# Protein levels across maize Tuxpeño VS-535 zygotic embryos and embryo-derived callus [1-157 of 946]

Immature and mature zygotic embryos of the tropical maize cultivar Tuxpeño VS-535 were compared with callus induced for one month in culture from each type of embryo. The design follows the protein changes from zygotic embryo tissue into embryogenic callus, the starting point for somatic embryogenesis. Proteins were analysed by label-free shotgun mass spectrometry.

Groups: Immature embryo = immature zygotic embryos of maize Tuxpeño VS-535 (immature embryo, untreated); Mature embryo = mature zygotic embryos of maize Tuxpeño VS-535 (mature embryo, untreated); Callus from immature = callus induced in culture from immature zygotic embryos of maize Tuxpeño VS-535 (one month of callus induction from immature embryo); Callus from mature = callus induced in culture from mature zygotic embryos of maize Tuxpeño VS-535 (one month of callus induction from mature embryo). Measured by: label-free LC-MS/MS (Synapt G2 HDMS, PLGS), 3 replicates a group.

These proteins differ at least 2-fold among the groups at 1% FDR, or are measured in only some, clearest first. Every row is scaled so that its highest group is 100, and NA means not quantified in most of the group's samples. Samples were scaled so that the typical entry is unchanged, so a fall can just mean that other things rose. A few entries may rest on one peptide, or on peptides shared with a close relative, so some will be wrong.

Globulin-2 (LOC542382): Immature embryo = 1, Mature embryo = 100, Callus from immature = 1, Callus from mature = 5; Globulin-1 S allele (B6UGJ0): Immature embryo = 1, Mature embryo = 100, Callus from immature = 1, Callus from mature = 5; Cupincin (OsI_13867): Immature embryo = <1, Mature embryo = 100, Callus from immature = 1, Callus from mature = 5; Globulin-2 (ZEAMMB73_Zm00001d034413): Immature embryo = 1, Mature embryo = 100, Callus from immature = 1, Callus from mature = 5; Globulin-1 S allele (GLB1): Immature embryo = 2, Mature embryo = 100, Callus from immature = 4, Callus from mature = 42; Globulin-1 S allele (GLB1_0): Immature embryo = 2, Mature embryo = 100, Callus from immature = 4, Callus from mature = 45; Vicilin-like embryo storage protein (Glb1-S): Immature embryo = 2, Mature embryo = 100, Callus from immature = 3, Callus from mature = 38; Vicilin-like embryo storage protein (Glb1-L): Immature embryo = 2, Mature embryo = 100, Callus from immature = 4, Callus from mature = 44; Globulin-1 S allele (ZEAMMB73_Zm00001d033447): Immature embryo = 2, Mature embryo = 100, Callus from immature = 4, Callus from mature = 44; Vicilin-like seed storage protein (ZEAMMB73_Zm00001d003801): Immature embryo = 2, Mature embryo = 100, Callus from immature = 4, Callus from mature = 46; Globulin-1 (O81253): Immature embryo = 2, Mature embryo = 100, Callus from immature = 3, Callus from mature = 27; Globulin-1 (Q9SBE8): Immature embryo = 2, Mature embryo = 100, Callus from immature = 3, Callus from mature = 29; Globulin-1 (glb-1): Immature embryo = 3, Mature embryo = 100, Callus from immature = 3, Callus from mature = 42; Globulin-1 (glbl): Immature embryo = 3, Mature embryo = 100, Callus from immature = 4, Callus from mature = 42; Globulin-1 (O81250): Immature embryo = 2, Mature embryo = 100, Callus from immature = 3, Callus from mature = 28; Globulin-1 (Q9SBE9): Immature embryo = 2, Mature embryo = 100, Callus from immature = 3, Callus from mature = 27; Globulin-1 (O81256): Immature embryo = 2, Mature embryo = 100, Callus from immature = 2, Callus from mature = 21; Globulin-1 (Q9SBE7): Immature embryo = 3, Mature embryo = 100, Callus from immature = 4, Callus from mature = 33; Globulin-1 (O81251): Immature embryo = 3, Mature embryo = 100, Callus from immature = 4, Callus from mature = 33; Globulin-1 (Q9SBE6): Immature embryo = 3, Mature embryo = 100, Callus from immature = 4, Callus from mature = 32; Globulin-1 (Q9SBF1): Immature embryo = 3, Mature embryo = 100, Callus from immature = 3, Callus from mature = 31; Globulin-1 (O81249): Immature embryo = 3, Mature embryo = 100, Callus from immature = 2, Callus from mature = 44; Globulin-1 (O81255): Immature embryo = 3, Mature embryo = 100, Callus from immature = 3, Callus from mature = 21; Globulin-1 (Q9SBF2): Immature embryo = 3, Mature embryo = 100, Callus from immature = 3, Callus from mature = 31.
Globulin-1 (Q9SBF0): Immature embryo = 3, Mature embryo = 100, Callus from immature = 3, Callus from mature = 31; Globulin-1 (O81252): Immature embryo = 3, Mature embryo = 100, Callus from immature = 3, Callus from mature = 31; Globulin 1 (Q94FF1): Immature embryo = 2, Mature embryo = 100, Callus from immature = 2, Callus from mature = 39; Globulin 1 (Q94FF0): Immature embryo = 2, Mature embryo = 100, Callus from immature = 2, Callus from mature = 39; Globulin 1 (Q94FF4): Immature embryo = 2, Mature embryo = 100, Callus from immature = 2, Callus from mature = 38; Globulin 1 (Q94FF6): Immature embryo = 3, Mature embryo = 100, Callus from immature = 3, Callus from mature = 39; Globulin-1 (O81254): Immature embryo = 3, Mature embryo = 100, Callus from immature = 3, Callus from mature = 39; Vicilin-like seed storage protein (At2g18540): Immature embryo = 3, Mature embryo = 100, Callus from immature = NA, Callus from mature = 9; Globulin 1 (Q94FE7): Immature embryo = 3, Mature embryo = 100, Callus from immature = 3, Callus from mature = 39; Globulin 1 (Q94FF8): Immature embryo = 3, Mature embryo = 100, Callus from immature = 3, Callus from mature = 39; Globulin 1 (Q94FF7): Immature embryo = 3, Mature embryo = 100, Callus from immature = 3, Callus from mature = 39; Globulin 1 (Q94FF2): Immature embryo = 3, Mature embryo = 100, Callus from immature = 3, Callus from mature = 39; Globulin 1 (Q94FE9): Immature embryo = 3, Mature embryo = 100, Callus from immature = 3, Callus from mature = 39; Globulin 1 (Q93WG6): Immature embryo = 3, Mature embryo = 100, Callus from immature = 3, Callus from mature = 39; Globulin 1 (Q94FE8): Immature embryo = 3, Mature embryo = 100, Callus from immature = 3, Callus from mature = 39; Vicilin-like seed storage protein (ZEAMMB73_Zm00001d048176): Immature embryo = 3, Mature embryo = 100, Callus from immature = NA, Callus from mature = 9; Vicilin-like seed storage protein (LOC103639475): Immature embryo = 3, Mature embryo = 100, Callus from immature = NA, Callus from mature = 9; Globulin-1 S allele (GLB1_1): Immature embryo = NA, Mature embryo = 100, Callus from immature = 4, Callus from mature = 52; Histone H4.3 (H4): Immature embryo = 100, Mature embryo = 62, Callus from immature = 10, Callus from mature = 39; Histone H4 (B6SYV9): Immature embryo = 100, Mature embryo = 62, Callus from immature = 10, Callus from mature = 39; Histone H4 (B6T2G0): Immature embryo = 100, Mature embryo = 62, Callus from immature = 10, Callus from mature = 39; Histone H4 (B6T275): Immature embryo = 100, Mature embryo = 63, Callus from immature = 11, Callus from mature = 44; Histone H4 (B6TGA3): Immature embryo = 100, Mature embryo = 63, Callus from immature = 11, Callus from mature = 44; Histone H4 (B6TIH3): Immature embryo = 100, Mature embryo = 62, Callus from immature = 10, Callus from mature = 39.
Histone H4 (B6T0G9): Immature embryo = 100, Mature embryo = 63, Callus from immature = 11, Callus from mature = 44; Histone H4 (B6TFY8): Immature embryo = 100, Mature embryo = 62, Callus from immature = 10, Callus from mature = 39; Histone H4 (B6T5U3): Immature embryo = 100, Mature embryo = 57, Callus from immature = 9, Callus from mature = 42; Histone H4 (B6T0P4): Immature embryo = 100, Mature embryo = 61, Callus from immature = 11, Callus from mature = 39; Histone H4 (H4_13): Immature embryo = 100, Mature embryo = 63, Callus from immature = 12, Callus from mature = 46; Histone H4 (B6SKW0): Immature embryo = 100, Mature embryo = 64, Callus from immature = 9, Callus from mature = 34; Fructokinase-2 (B6TPJ8): Immature embryo = 100, Mature embryo = 28, Callus from immature = 48, Callus from mature = 11; Histone H4 (B6TP44): Immature embryo = 100, Mature embryo = 62, Callus from immature = 11, Callus from mature = 42; Annexin (Ann6): Immature embryo = 4, Mature embryo = 8, Callus from immature = 66, Callus from mature = 100; Annexin (Q43864): Immature embryo = 5, Mature embryo = 8, Callus from immature = 67, Callus from mature = 100; Histone H4 (B4FNQ5): Immature embryo = 100, Mature embryo = 64, Callus from immature = 9, Callus from mature = 37; Glutathione S-transferase 4 (GST4_0): Immature embryo = NA, Mature embryo = 10, Callus from immature = 74, Callus from mature = 100; Legumin-like protein (LOC100283693): Immature embryo = 6, Mature embryo = 100, Callus from immature = NA, Callus from mature = NA; Glutathione S-transferase2 (ZEAMMB73_Zm00001d024839): Immature embryo = NA, Mature embryo = 11, Callus from immature = 77, Callus from mature = 100; Annexin (ZEAMMB73_Zm00001d018090): Immature embryo = 7, Mature embryo = 8, Callus from immature = 66, Callus from mature = 100; Glutathione S-transferase 4 (GST4): Immature embryo = NA, Mature embryo = 12, Callus from immature = 78, Callus from mature = 100; Histone H4 (B6T0X0): Immature embryo = 100, Mature embryo = 65, Callus from immature = 11, Callus from mature = 39; Cysteine synthase (Zm00014a_037411): Immature embryo = 10, Mature embryo = 21, Callus from immature = 100, Callus from mature = 72; Multifunctional fusion protein (B6TJ90): Immature embryo = 100, Mature embryo = 65, Callus from immature = 18, Callus from mature = 38; Cysteine synthase (LOC542438): Immature embryo = 11, Mature embryo = 23, Callus from immature = 100, Callus from mature = 56; Cysteine synthase (P80608): Immature embryo = 11, Mature embryo = 23, Callus from immature = 100, Callus from mature = 56; Uncharacterized protein (B6TMT0): Immature embryo = 7, Mature embryo = 100, Callus from immature = NA, Callus from mature = NA; Fructokinase-2 (B6TB29): Immature embryo = 100, Mature embryo = 25, Callus from immature = 48, Callus from mature = 19; Cysteine synthase2 (ZEAMMB73_Zm00001d031136): Immature embryo = 10, Mature embryo = 22, Callus from immature = 100, Callus from mature = 59.
Endochitinase A (CHIA_0): Immature embryo = NA, Mature embryo = 14, Callus from immature = 100, Callus from mature = 74; Pyruvate_ phosphate dikinase (C5IHD4): Immature embryo = 33, Mature embryo = 100, Callus from immature = 50, Callus from mature = 13; Actin-7 (ZEAMMB73_Zm00001d003298): Immature embryo = 37, Mature embryo = 16, Callus from immature = 82, Callus from mature = 100; 1-Cys peroxiredoxin PER1 (PER1): Immature embryo = NA, Mature embryo = 100, Callus from immature = 11, Callus from mature = 16; Actin-7 (ACT7_5): Immature embryo = 43, Mature embryo = 16, Callus from immature = 84, Callus from mature = 100; Histone H4 (B6T145): Immature embryo = 100, Mature embryo = 64, Callus from immature = 11, Callus from mature = 37; Actin-1 (Zm00014a_027682): Immature embryo = 47, Mature embryo = 21, Callus from immature = 82, Callus from mature = 100; Histone H4 (SPBC29A10.10c_3): Immature embryo = 100, Mature embryo = 64, Callus from immature = 14, Callus from mature = 52; Fructokinase-2 (B6TB39): Immature embryo = 100, Mature embryo = 28, Callus from immature = 47, Callus from mature = 18; Uncharacterized protein (A0A1X8LQR7): Immature embryo = 47, Mature embryo = 21, Callus from immature = 82, Callus from mature = 100; Uncharacterized protein (A0A1X8LQR9): Immature embryo = 47, Mature embryo = 21, Callus from immature = 82, Callus from mature = 100; Oleosin Zm-I (OLE16): Immature embryo = 10, Mature embryo = 100, Callus from immature = NA, Callus from mature = NA; Actin-7 (ZEAMMB73_Zm00001d016508): Immature embryo = 39, Mature embryo = 15, Callus from immature = 80, Callus from mature = 100; Oleosin (B6T305): Immature embryo = 10, Mature embryo = 100, Callus from immature = NA, Callus from mature = NA; Sucrose synthase 1 (SH-1): Immature embryo = 61, Mature embryo = 19, Callus from immature = 94, Callus from mature = 100; Fructokinase-2 (B6T8L6): Immature embryo = 100, Mature embryo = 28, Callus from immature = 50, Callus from mature = 18; Sucrose synthase (ZEAMMB73_Zm00001d045042): Immature embryo = 60, Mature embryo = 18, Callus from immature = 89, Callus from mature = 100; Enoyl-[acyl-carrier-protein] reductase (ZEAMMB73_Zm00001d049975): Immature embryo = 100, Mature embryo = 91, Callus from immature = 5, Callus from mature = NA; Oleosin (B6UGS3): Immature embryo = 10, Mature embryo = 100, Callus from immature = NA, Callus from mature = NA; Oleosin (LOC542263): Immature embryo = 10, Mature embryo = 100, Callus from immature = NA, Callus from mature = NA; Actin-7 (ZEAMMB73_Zm00001d004087): Immature embryo = 56, Mature embryo = 22, Callus from immature = 84, Callus from mature = 100; Endochitinase A (B6TEL0): Immature embryo = NA, Mature embryo = 16, Callus from immature = 100, Callus from mature = 76; Fructokinase-2 (B6TP93): Immature embryo = 100, Mature embryo = 27, Callus from immature = 49, Callus from mature = 19; Oleosin 18 kDa (B6UH21): Immature embryo = 15, Mature embryo = 100, Callus from immature = NA, Callus from mature = NA.
Sucrose synthase (B6U1D7): Immature embryo = 64, Mature embryo = 17, Callus from immature = 85, Callus from mature = 100; Sucrose synthase (Zm00014a_011218): Immature embryo = 61, Mature embryo = 19, Callus from immature = 92, Callus from mature = 100; Fructokinase-2 (FRK2): Immature embryo = 100, Mature embryo = 28, Callus from immature = 49, Callus from mature = 19; Fructokinase-like 1 chloroplastic (ZEAMMB73_Zm00001d035038): Immature embryo = 100, Mature embryo = 28, Callus from immature = 53, Callus from mature = 20; Translational initiation factor eIF-4A (tif-4A3): Immature embryo = 100, Mature embryo = 71, Callus from immature = 47, Callus from mature = 19; Fructokinase-2 (ZEAMMB73_Zm00001d035037): Immature embryo = 100, Mature embryo = 28, Callus from immature = 50, Callus from mature = 20; L-ascorbate peroxidase 1_ cytosolic (APX1_5): Immature embryo = 51, Mature embryo = 20, Callus from immature = 100, Callus from mature = 48; L-ascorbate peroxidase 1_ cytosolic (APX1_7): Immature embryo = 43, Mature embryo = 21, Callus from immature = 100, Callus from mature = 37; APx1-Cytosolic Ascorbate Peroxidase (LOC103639279): Immature embryo = 51, Mature embryo = 21, Callus from immature = 100, Callus from mature = 48; Enoyl-[acyl-carrier-protein] reductase (B6TFF6): Immature embryo = 100, Mature embryo = 60, Callus from immature = 12, Callus from mature = NA; Enoyl-[acyl-carrier-protein] reductase (LOC100193519): Immature embryo = 100, Mature embryo = 60, Callus from immature = 12, Callus from mature = NA; Chitinase (chiA): Immature embryo = NA, Mature embryo = 15, Callus from immature = 100, Callus from mature = 67; PfkB domain-containing protein (B7ZYU3): Immature embryo = 100, Mature embryo = 29, Callus from immature = 55, Callus from mature = 21; Actin-7 (ZEAMMB73_Zm00001d016605): Immature embryo = 42, Mature embryo = 15, Callus from immature = 84, Callus from mature = 100; Actin-7 (ZEAMMB73_Zm00001d019635): Immature embryo = 43, Mature embryo = 15, Callus from immature = 82, Callus from mature = 100; Fructokinase-2 (B6THF2): Immature embryo = 100, Mature embryo = 27, Callus from immature = 52, Callus from mature = 21; General stress protein 39 (B4FNZ9): Immature embryo = 18, Mature embryo = 100, Callus from immature = NA, Callus from mature = NA; Actin-7 (ZEAMMB73_Zm00001d034421): Immature embryo = 47, Mature embryo = 22, Callus from immature = 83, Callus from mature = 100; Sucrose synthase (LOC542247): Immature embryo = 100, Mature embryo = 25, Callus from immature = 62, Callus from mature = 60; APx1-Cytosolic Ascorbate Peroxidase (B6UB73): Immature embryo = 43, Mature embryo = 22, Callus from immature = 100, Callus from mature = 44; NAD(P)-binding Rossmann-fold superfamily protein (ZEAMMB73_Zm00001d006796): Immature embryo = 18, Mature embryo = 100, Callus from immature = NA, Callus from mature = NA; Sucrose synthase (SUS1_0): Immature embryo = 100, Mature embryo = 25, Callus from immature = 62, Callus from mature = 60; Sucrose synthase 2 (SUS1): Immature embryo = 100, Mature embryo = 25, Callus from immature = 62, Callus from mature = 60; Sucrose synthase (ZEAMMB73_Zm00001d047253): Immature embryo = 100, Mature embryo = 25, Callus from immature = 62, Callus from mature = 60.
PEROXIDASE_4 domain-containing protein (Zm00014a_021056): Immature embryo = 49, Mature embryo = 23, Callus from immature = 100, Callus from mature = 40; L-ascorbate peroxidase 2 cytosolic (ZEAMMB73_Zm00001d008414): Immature embryo = 47, Mature embryo = 24, Callus from immature = 100, Callus from mature = 39; L-ascorbate peroxidase 2 cytosolic (ZEAMMB73_Zm00001d051769): Immature embryo = 49, Mature embryo = 23, Callus from immature = 100, Callus from mature = 25; Heat shock protein 90-2 (LOC103647533): Immature embryo = 100, Mature embryo = 71, Callus from immature = 30, Callus from mature = 20; L-ascorbate peroxidase 1_ cytosolic (APX1_0): Immature embryo = 49, Mature embryo = 24, Callus from immature = 100, Callus from mature = 40; Lipoxygenase (B6U297): Immature embryo = NA, Mature embryo = NA, Callus from immature = 100, Callus from mature = 18; L-ascorbate peroxidase 1_ cytosolic (APX1_6): Immature embryo = 45, Mature embryo = 19, Callus from immature = 100, Callus from mature = 44; L-ascorbate peroxidase 1_ cytosolic (APX1_8): Immature embryo = 49, Mature embryo = 24, Callus from immature = 100, Callus from mature = 41; PEROXIDASE_4 domain-containing protein (B4FS18): Immature embryo = 45, Mature embryo = 22, Callus from immature = 100, Callus from mature = 44; Uncharacterized protein (A0A1X8LR70): Immature embryo = 49, Mature embryo = 23, Callus from immature = 86, Callus from mature = 100; Uncharacterized protein (A0A1X8LRQ5): Immature embryo = 49, Mature embryo = 23, Callus from immature = 86, Callus from mature = 100; Ascorbate peroxidase-like protein (ZEAMMB73_Zm00001d047757): Immature embryo = 48, Mature embryo = 23, Callus from immature = 100, Callus from mature = 50; Sucrose synthase (sh1): Immature embryo = 70, Mature embryo = 17, Callus from immature = 94, Callus from mature = 100; L-ascorbate peroxidase 1_ cytosolic (APX1_2): Immature embryo = 48, Mature embryo = 24, Callus from immature = 100, Callus from mature = 25; 14-3-3-like protein GF14 nu (ZEAMMB73_Zm00001d017434): Immature embryo = 100, Mature embryo = 63, Callus from immature = 41, Callus from mature = 15; Enolase 1 (ENO1_1): Immature embryo = 100, Mature embryo = 59, Callus from immature = 10, Callus from mature = 10; Oleosin (OLE18_0): Immature embryo = 15, Mature embryo = 100, Callus from immature = NA, Callus from mature = NA; Tubulin alpha chain (Zm00014a_037250): Immature embryo = 100, Mature embryo = 67, Callus from immature = 13, Callus from mature = NA; Oleosin (B6UGN9): Immature embryo = 15, Mature embryo = 100, Callus from immature = NA, Callus from mature = NA; Heat shock protein 81-1 (HSP81-1_1): Immature embryo = 100, Mature embryo = 52, Callus from immature = 24, Callus from mature = 19; Uncharacterized protein (ZEAMMB73_Zm00001d038867): Immature embryo = 46, Mature embryo = 24, Callus from immature = 100, Callus from mature = 34; Peroxiredoxin (B6SJB3): Immature embryo = NA, Mature embryo = 100, Callus from immature = NA, Callus from mature = 16; Actin-1 (LOC100282267): Immature embryo = 43, Mature embryo = 17, Callus from immature = 84, Callus from mature = 100; Oleosin Zm-II (OLE18): Immature embryo = 18, Mature embryo = 100, Callus from immature = NA, Callus from mature = NA.
Thioredoxin domain-containing protein (LOC100037830): Immature embryo = NA, Mature embryo = 100, Callus from immature = NA, Callus from mature = 16; 1-Cys peroxiredoxin PER1 (PER1_1): Immature embryo = NA, Mature embryo = 100, Callus from immature = NA, Callus from mature = 16; Enoyl-[acyl-carrier-protein] reductase (Os08g0327400): Immature embryo = 100, Mature embryo = 59, Callus from immature = 11, Callus from mature = NA; L-ascorbate peroxidase 2 cytosolic (ZEAMMB73_Zm00001d022383): Immature embryo = 45, Mature embryo = 24, Callus from immature = 100, Callus from mature = 33; Heat shock protein 90-2 (LOC100272368): Immature embryo = 100, Mature embryo = 56, Callus from immature = 26, Callus from mature = 18; Actin-1 (ACT1_5): Immature embryo = 46, Mature embryo = 17, Callus from immature = 84, Callus from mature = 100; Pyruvate_ phosphate dikinase (C5IHD5): Immature embryo = 39, Mature embryo = 100, Callus from immature = 51, Callus from mature = 21; Actin-1 (B6T5K6): Immature embryo = 46, Mature embryo = 17, Callus from immature = 84, Callus from mature = 100; L-ascorbate peroxidase 2 cytosolic (ZEAMMB73_Zm00001d054096): Immature embryo = 49, Mature embryo = 24, Callus from immature = 100, Callus from mature = 40; 14-3-3-like protein GF14 nu (ZEAMMB73_Zm00001d033357): Immature embryo = 100, Mature embryo = 61, Callus from immature = 40, Callus from mature = 15; L-ascorbate peroxidase 2 cytosolic (ZEAMMB73_Zm00001d030685): Immature embryo = 49, Mature embryo = 24, Callus from immature = 100, Callus from mature = 42; L-ascorbate peroxidase 2 cytosolic (ZEAMMB73_Zm00001d020786): Immature embryo = 49, Mature embryo = 24, Callus from immature = 100, Callus from mature = 40; UDP-glucuronic acid decarboxylase 6 (UXS6_3): Immature embryo = 13, Mature embryo = NA, Callus from immature = 100, Callus from mature = 57.

Storage globulins peak in the mature embryo. Most Globulin-1 entries stay at roughly 20–46% of that peak in callus from mature embryos, whereas Globulin-2, cupincin and one Globulin-1 entry fall to 5% there. In the immature embryo and its callus all are at only 1–4%, which points to carry-over from the explant. Lipoxygenase B6U297 was detected only in the two calli, highest in callus from immature embryos, while aldose reductase was detected only in the mature embryo.